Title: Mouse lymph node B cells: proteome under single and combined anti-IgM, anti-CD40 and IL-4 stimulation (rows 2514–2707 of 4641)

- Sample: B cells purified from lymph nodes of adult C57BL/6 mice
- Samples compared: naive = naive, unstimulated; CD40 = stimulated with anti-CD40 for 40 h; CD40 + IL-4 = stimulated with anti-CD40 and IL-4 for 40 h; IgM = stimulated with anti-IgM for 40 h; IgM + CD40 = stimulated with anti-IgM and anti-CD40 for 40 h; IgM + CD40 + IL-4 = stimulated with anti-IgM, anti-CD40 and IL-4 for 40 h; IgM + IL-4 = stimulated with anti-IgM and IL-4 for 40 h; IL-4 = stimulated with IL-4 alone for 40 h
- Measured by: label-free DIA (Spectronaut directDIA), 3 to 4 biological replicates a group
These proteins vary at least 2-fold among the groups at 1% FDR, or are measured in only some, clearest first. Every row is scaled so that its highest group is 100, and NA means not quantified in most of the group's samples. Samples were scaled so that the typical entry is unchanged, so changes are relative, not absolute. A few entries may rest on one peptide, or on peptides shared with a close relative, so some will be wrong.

symbol,protein,naive,CD40,CD40 + IL-4,IgM,IgM + CD40,IgM + CD40 + IL-4,IgM + IL-4,IL-4
Prpsap2,Phosphoribosyl pyrophosphate synthase-associated protein 2,100,84,47,71,58,49,43,71
Rpl35a,Large ribosomal subunit protein eL33,38,66,85,100,97,91,87,59
Tmem243,"A0A0G2Transmembrane protein 243, mitochondrial",29,100,43,39,40,31,27,64
Snrnp35,U11/U12 small nuclear ribonucleoprotein 35 kDa protein,74,NA,74,23,28,55,100,71
Slx9,Ribosome biogenesis protein SLX9 homolog,42,65,73,89,100,95,80,49
Isyna1,Inositol-3-phosphate synthase 1,33,57,78,86,91,100,93,71
Clip2,CAP-Gly domain-containing linker protein 2,42,25,95,20,31,83,100,90
Dcp1b,mRNA-decapping enzyme 1B,87,47,70,33,26,49,67,100
Iglc1,Ig lambda-1 chain C region,92,98,79,63,49,40,49,100
Fxr2,RNA-binding protein FXR2,36,52,71,86,100,97,74,57
Rrs1,Ribosome biogenesis regulatory protein homolog,45,50,90,74,100,97,91,60
Dync1li2,Cytoplasmic dynein 1 light intermediate chain 2,41,79,89,100,85,96,97,91
Slc12a4,Solute carrier family 12 member 4,NA,21,90,32,42,81,97,100
Phf11a,PHD finger protein 11A,NA,NA,22,38,26,7,100,81
Uprt,Uracil phosphoribosyltransferase homolog,100,85,41,50,40,53,47,62
Tln1,Talin-1,100,83,54,65,63,49,48,69
Tmt1a,Q5K4AAM-B protein,100,52,28,NA,NA,NA,17,47
Fbxo7,F-box only protein 7,100,51,50,30,38,38,46,68
Wdr4,tRNA (guanine-N(7)-)-methyltransferase non-catalytic subunit WDR4,41,62,64,89,100,86,66,44
Nckap1l,Nck-associated protein 1-like,88,100,53,64,48,50,50,80
Pcmt1,Protein-L-isoaspartate(D-aspartate) O-methyltransferase,100,82,39,70,49,41,41,61
Tor1aip1,Torsin-1A-interacting protein 1,97,100,65,56,43,45,42,97
Taok3,Serine/threonine-protein kinase TAO3,83,91,64,58,44,40,51,100
Stambp,STAM-binding protein,27,62,77,78,67,97,100,62
Gclm,Glutamate--cysteine ligase regulatory subunit,29,51,75,80,92,100,95,54
Mrpl37,Large ribosomal subunit protein mL37,46,72,92,99,94,100,94,68
Ptp4a3,Protein tyrosine phosphatase type IVA 3,90,100,64,21,33,26,49,100
Actr2,Actin-related protein 2,99,100,65,62,53,49,53,96
Clk3,Dual specificity protein kinase CLK3,59,29,67,41,57,100,79,45
Rps10,Small ribosomal subunit protein eS10,38,71,75,93,100,85,77,53
Spc24,Kinetochore protein Spc24,NA,NA,88,84,90,94,100,29
Dnajb5,DnaJ homolog subfamily B member 5,39,NA,83,14,NA,100,70,95
Oxr1,Oxidation resistance protein 1,100,82,29,40,32,49,44,64
Ulbp1,Q8UL16 binding protein 1,NA,20,75,51,44,75,100,NA
Rab35,Ras-related protein Rab-35,25,22,100,30,23,29,34,90
Ak3,"GTP:AMP phosphotransferase AK3, mitochondrial",100,89,46,50,43,51,57,89
Snapc1,snRNA-activating protein complex subunit 1,100,61,69,19,80,90,86,63
Zfp36l1,mRNA decay activator protein ZFP36L1,26,66,68,66,72,88,100,82
Rnasel,2-5A-dependent ribonuclease,100,NA,NA,NA,NA,NA,NA,7
Siva1,Apoptosis regulatory protein Siva,NA,NA,53,52,61,80,100,20
Cox11,"Cytochrome c oxidase assembly protein COX11, mitochondrial",NA,33,38,100,85,74,55,30
Fdx1,"Adrenodoxin, mitochondrial",NA,26,75,70,76,100,92,47
Spart,Spartin,36,46,93,43,69,92,100,67
Repin1,DNA-binding protein REPIN1,NA,NA,83,13,24,81,100,56
Aldh3b1,Aldehyde dehydrogenase family 3 member B1,92,82,55,86,45,34,50,100
Edem2,ER degradation-enhancing alpha-mannosidase-like protein 2,NA,NA,79,38,27,74,100,12
Tti1,TELO2-interacting protein 1 homolog,25,57,80,85,100,91,92,54
Mrps2,Small ribosomal subunit protein uS2m,38,64,76,82,100,92,83,52
Zwilch,Protein zwilch homolog,NA,7,90,42,50,74,100,17
Slc27a4,Long-chain fatty acid transport protein 4,100,90,28,28,21,24,23,42
Qsox2,Sulfhydryl oxidase 2,NA,21,100,38,51,75,82,64
Rars1,"Arginine--tRNA ligase, cytoplasmic",46,66,76,90,100,94,83,63
Rpl30,Large ribosomal subunit protein eL30,42,66,63,100,96,91,73,53
Coa7,Cytochrome c oxidase assembly factor 7,34,59,73,92,100,92,78,47
Wdr12,Ribosome biogenesis protein WDR12,42,64,60,92,100,91,79,47
Utp6,U3 small nucleolar RNA-associated protein 6 homolog,56,61,80,77,100,95,79,48
Akr7a2,Aflatoxin B1 aldehyde reductase member 2,100,84,55,63,56,48,58,85
Slc33a1,Acetyl-coenzyme A transporter 1,18,97,100,80,63,63,27,86
Psme4,Proteasome activator complex subunit 4,17,100,22,43,35,35,27,18
Pik3r1,Phosphatidylinositol 3-kinase regulatory subunit alpha,100,94,45,49,45,41,38,70
Dnaaf2,Protein kintoun,NA,NA,100,NA,7,16,14,NA
Sp4,Transcription factor Sp4,47,100,51,NA,8,14,14,80
Flywch1,FLYWCH-type zinc finger-containing protein 1,100,36,25,11,9,14,19,34
Dhps,Deoxyhypusine synthase,53,25,67,45,60,79,100,35
Slc25a45,Solute carrier family 25 member 45,100,20,13,NA,NA,NA,NA,30
Stx11,Syntaxin-11,NA,22,45,62,87,100,88,NA
Uba5,Ubiquitin-like modifier-activating enzyme 5,100,83,70,47,40,46,46,93
Cct6a,T-complex protein 1 subunit zeta,40,61,65,83,100,81,69,49
Tcf3,Transcription factor E2-alpha,30,58,100,83,68,54,78,60
Cdk5,Cyclin-dependent kinase 5,97,96,63,53,41,43,56,100
Szt2,KICSTOR complex protein SZT2,100,17,29,24,9,25,50,48
Arl8b,ADP-ribosylation factor-like protein 8B,100,89,44,95,90,61,44,50
Hist1h2af,Histone H2A type 1-F,77,100,40,56,50,41,31,46
Suv39h1,Histone-lysine N-methyltransferase SUV39H1,45,57,70,87,100,82,68,43
Brf1,Transcription factor IIIB 90 kDa subunit,NA,23,99,26,33,59,80,100
Larp1b,F6U5La ribonucleoprotein 1B,NA,44,51,26,48,100,52,6
Rps26,Small ribosomal subunit protein eS26,32,57,89,89,100,93,89,61
Acbd6,Acyl-CoA-binding domain-containing protein 6,NA,42,77,75,100,97,94,41
B4galt1,"Beta-1,4-galactosyltransferase 1",31,33,100,51,55,75,80,90
Usp37,Ubiquitin carboxyl-terminal hydrolase 37,NA,39,66,82,100,77,93,21
Stat4,Signal transducer and activator of transcription 4,20,38,34,63,100,43,36,39
Mrpl30,Large ribosomal subunit protein uL30m,34,43,95,69,78,83,100,63
Arl6ip1,ADP-ribosylation factor-like protein 6-interacting protein 1,16,83,74,100,75,52,30,17
Iba57,"Iron-sulfur cluster assembly factor IBA57, mitochondrial",100,49,45,34,38,37,45,60
Mrpl33,Large ribosomal subunit protein bL33m,34,46,39,100,71,83,42,26
Rrad,GTP-binding protein RAD,58,100,91,16,46,22,13,76
Mtnd5,NADH-ubiquinone oxidoreductase chain 5,100,46,23,32,27,19,19,25
Tle5,TLE family member 5,74,18,56,36,43,19,35,100
Myl12b,Myosin regulatory light chain 12B,78,100,46,70,52,44,44,71
Sco2,"Protein SCO2 homolog, mitochondrial",25,46,97,70,75,92,100,78
Txnl1,Thioredoxin-like protein 1,44,62,79,86,93,100,94,62
Faap100,Fanconi anemia core complex-associated protein 100,23,28,78,65,86,100,99,36
Ppp2r1b,Serine/threonine-protein phosphatase 2A 65 kDa regulatory subunit A beta isoform,39,39,69,58,65,86,100,59
Panx1,Pannexin-1,37,48,100,23,32,52,64,70
Cds2,Phosphatidate cytidylyltransferase 2,86,100,43,44,41,36,39,72
Pgk2,Phosphoglycerate kinase 2,31,NA,30,65,100,78,53,18
Rac2,Ras-related C3 botulinum toxin substrate 2,100,75,48,41,36,30,34,96
Ptpmt1,Phosphatidylglycerophosphatase and protein-tyrosine phosphatase 1,29,37,73,73,84,100,77,55
Sh3rf1,E3 ubiquitin-protein ligase SH3RF1,NA,NA,NA,11,NA,48,100,NA
Mllt6,MLLT6,70,44,74,32,33,40,59,100
Dhrsx,Polyprenol dehydrogenase,13,42,65,100,96,64,64,45
Dap3,Small ribosomal subunit protein mS29,42,58,80,82,100,83,79,56
Epn3,Epsin-3,69,76,59,41,28,39,51,100
Phospho2,Pyridoxal phosphate phosphatase PHOSPHO2,100,78,29,59,46,36,30,39
Stat6,Signal transducer and transcription activator 6,100,98,49,82,80,68,52,56
Rcl1,RNA 3'-terminal phosphate cyclase-like protein,42,55,77,80,100,92,81,51
Xpo5,Exportin-5,46,54,77,88,100,94,82,55
Ung,Uracil-DNA glycosylase,NA,17,80,71,83,84,100,54
Cnot6,CCR4-NOT transcription complex subunit 6,NA,24,91,62,59,83,66,100
Nxn,Nucleoredoxin,28,31,76,51,89,100,92,51
Atrip,ATR-interacting protein,22,33,100,46,65,80,98,56
Pdpr,"Pyruvate dehydrogenase phosphatase regulatory subunit, mitochondrial",100,68,33,43,31,33,35,53
Hmgxb4,Q80HMG box domain containing 4,100,74,81,51,36,41,14,79
Hydin,Hydrocephalus-inducing protein,NA,100,70,24,15,35,28,65
Bola2,BolA-like protein 2,28,38,60,85,97,100,91,42
Capzb,F-actin-capping protein subunit beta,100,96,56,61,50,48,51,84
Morc3,MORC family CW-type zinc finger protein 3,100,71,46,55,56,46,42,54
Katnb1,Katanin p80 WD40 repeat-containing subunit B1,25,32,89,53,67,79,100,63
Nfkb1,Nuclear factor NF-kappa-B p105 subunit,44,77,63,100,83,93,74,63
Tmem165,Putative divalent cation/proton antiporter TMEM165,37,99,81,93,93,100,96,70
Cycs,"Cytochrome c, somatic",100,65,38,73,72,68,45,42
Taf1b,TATA box-binding protein-associated factor RNA polymerase I subunit B,36,38,76,72,99,100,89,60
Klhl36,Kelch-like protein 36,100,42,23,NA,NA,17,19,31
Gba2,Non-lysosomal glucosylceramidase,100,37,34,29,27,25,20,54
Orc6,Origin recognition complex subunit 6,NA,31,88,70,100,95,88,25
Focad,Focadhesin,NA,27,100,55,95,96,86,39
Trmt1l,tRNA (guanine(27)-N(2))-dimethyltransferase,43,67,93,90,100,95,87,67
Ing2,Inhibitor of growth protein 2,NA,9,100,19,24,47,96,5
Slc10a7,Sodium/bile acid cotransporter 7,NA,NA,29,100,NA,18,19,20
Nek1,Serine/threonine-protein kinase Nek1,59,56,69,53,67,100,84,17
Mtnd1,NADH-ubiquinone oxidoreductase chain 1,91,80,42,100,88,54,41,49
Bhlhe40,Class E basic helix-loop-helix protein 40,NA,29,37,26,100,86,48,NA
Nf1,Neurofibromin,NA,16,78,31,50,63,100,74
Cmtm7,CKLF-like MARVEL transmembrane domain-containing protein 7,66,100,66,25,25,26,26,54
Smc1a,Structural maintenance of chromosomes protein 1A,100,70,53,59,56,51,48,55
Zcchc2,Zinc finger CCHC domain-containing protein 2,43,23,98,43,68,75,100,76
Eea1,Early endosome antigen 1,68,58,42,100,73,72,71,54
Synj1,Synaptojanin-1,100,67,54,45,34,43,54,89
Asf1a,Histone chaperone ASF1A,34,84,73,90,89,97,100,67
Apaf1,Apoptotic protease-activating factor 1,100,60,63,31,30,28,52,70
Rbm43,RNA-binding protein 43,18,31,67,36,38,44,100,75
Vps16,Vacuolar protein sorting-associated protein 16 homolog,100,74,53,50,47,46,51,76
Tmem175,Endosomal/lysosomal proton channel TMEM175,100,66,43,27,27,35,36,55
Ctcf,Transcriptional repressor CTCF,92,62,59,35,34,39,62,100
Thtpa,Thiamine-triphosphatase,73,100,11,32,NA,26,25,50
Zc3h3,Zinc finger CCCH domain-containing protein 3,100,51,48,34,NA,18,28,85
Cd74,H-2 class II histocompatibility antigen gamma chain,66,72,78,49,37,46,52,100
Armc10,Armadillo repeat-containing protein 10,100,74,54,47,43,43,39,62
Hmox1,Heme oxygenase 1,NA,NA,12,NA,NA,30,100,33
Gabpb1,GA-binding protein subunit beta-1,100,83,40,55,50,42,31,40
Chid1,Chitinase domain-containing protein 1,82,58,73,29,29,46,57,100
Zbtb7b,Zinc finger and BTB domain-containing protein 7B,100,15,NA,NA,NA,12,NA,21
Rpl7a,Large ribosomal subunit protein eL8,45,69,84,100,99,99,96,69
Tap2,Antigen peptide transporter 2,100,76,82,39,55,59,60,76
Cd84,SLAM family member 5,43,100,33,62,35,30,31,64
Ccdc43,Coiled-coil domain-containing protein 43,24,78,100,62,66,84,83,96
Zfp809,Zinc finger protein 809,21,14,100,NA,9,37,47,68
Vmp1,Vacuole membrane protein 1,34,42,73,47,43,53,58,100
Rpl36,Large ribosomal subunit protein eL36,40,57,76,100,100,96,87,66
Sla,Src-like-adapter,66,51,NA,NA,NA,12,16,100
Rps6ka3,Ribosomal protein S6 kinase alpha-3,100,84,47,80,59,48,57,73
Tln2,Talin-2,57,66,34,86,100,53,31,45
Ptpn23,Tyrosine-protein phosphatase non-receptor type 23,47,34,79,27,26,58,100,69
Cmc2,COX assembly mitochondrial protein 2 homolog,45,34,100,99,83,85,100,69
Kctd18,Q6Kctd18 protein,100,NA,NA,23,NA,22,21,29
Plxnc1,Plexin-C1,NA,56,60,75,100,41,68,22
Entpd1,Ectonucleoside triphosphate diphosphohydrolase 1,41,20,47,NA,NA,69,100,40
Yipf6,Protein YIPF6,NA,34,97,27,22,44,76,100
Drosha,Ribonuclease 3,28,40,53,72,100,95,95,37
Nudt1,Oxidized purine nucleoside triphosphate hydrolase,NA,NA,23,79,100,99,72,NA
Lyst,Lysosomal-trafficking regulator,89,100,99,26,23,37,44,39
Zpr1,Zinc finger protein ZPR1,46,69,68,90,100,84,69,60
Rab29,Ras-related protein Rab-7L1,100,95,15,47,41,18,18,61
Xaf1,XIAP-associated factor 1,100,19,35,15,36,26,25,45
Nap1l1,Nucleosome assembly protein 1-like 1,45,62,59,90,100,91,80,49
Atad2,ATPase family AAA domain-containing protein 2,40,47,89,100,91,77,72,54
Fcf1,rRNA-processing protein FCF1 homolog,44,49,89,83,99,100,90,56
Rusc1,AP-4 complex accessory subunit RUSC1,36,45,59,74,44,80,100,83
Hsp90aa1,Heat shock protein HSP 90-alpha,45,59,69,95,100,98,84,55
L3mbtl2,Lethal(3)malignant brain tumor-like protein 2,33,58,83,68,94,98,100,56
Med18,Mediator of RNA polymerase II transcription subunit 18,48,37,97,50,49,77,100,74
Polr3h,DNA-directed RNA polymerase III subunit RPC8,27,53,83,60,69,74,100,66
Zyx,Zyxin,95,100,49,51,40,66,61,63
Fyttd1,UAP56-interacting factor,100,71,42,66,78,43,39,33
Slc19a1,Reduced folate transporter,NA,NA,67,NA,10,32,100,NA
Ccdc90b,"Coiled-coil domain-containing protein 90B, mitochondrial",100,27,31,33,20,21,19,34
Usp12,Ubiquitin carboxyl-terminal hydrolase 12,100,30,37,29,14,25,26,54
Hnrnpll,Heterogeneous nuclear ribonucleoprotein L-like,NA,NA,22,NA,NA,71,100,8
Vti1a,Vesicle transport through interaction with t-SNAREs homolog 1A,14,31,61,23,24,29,38,100
Mta1,Metastasis-associated protein MTA1,47,68,99,89,96,100,95,67
Ddx56,Probable ATP-dependent RNA helicase DDX56,44,66,88,87,98,100,87,54
Arid4a,AT-rich interactive domain-containing protein 4A,100,89,60,45,43,38,45,70
Rps27a,Ubiquitin-ribosomal protein eS31 fusion protein,39,61,85,93,97,100,95,67
Tcirg1,Q91V-type proton ATPase subunit a,100,86,40,86,65,57,59,59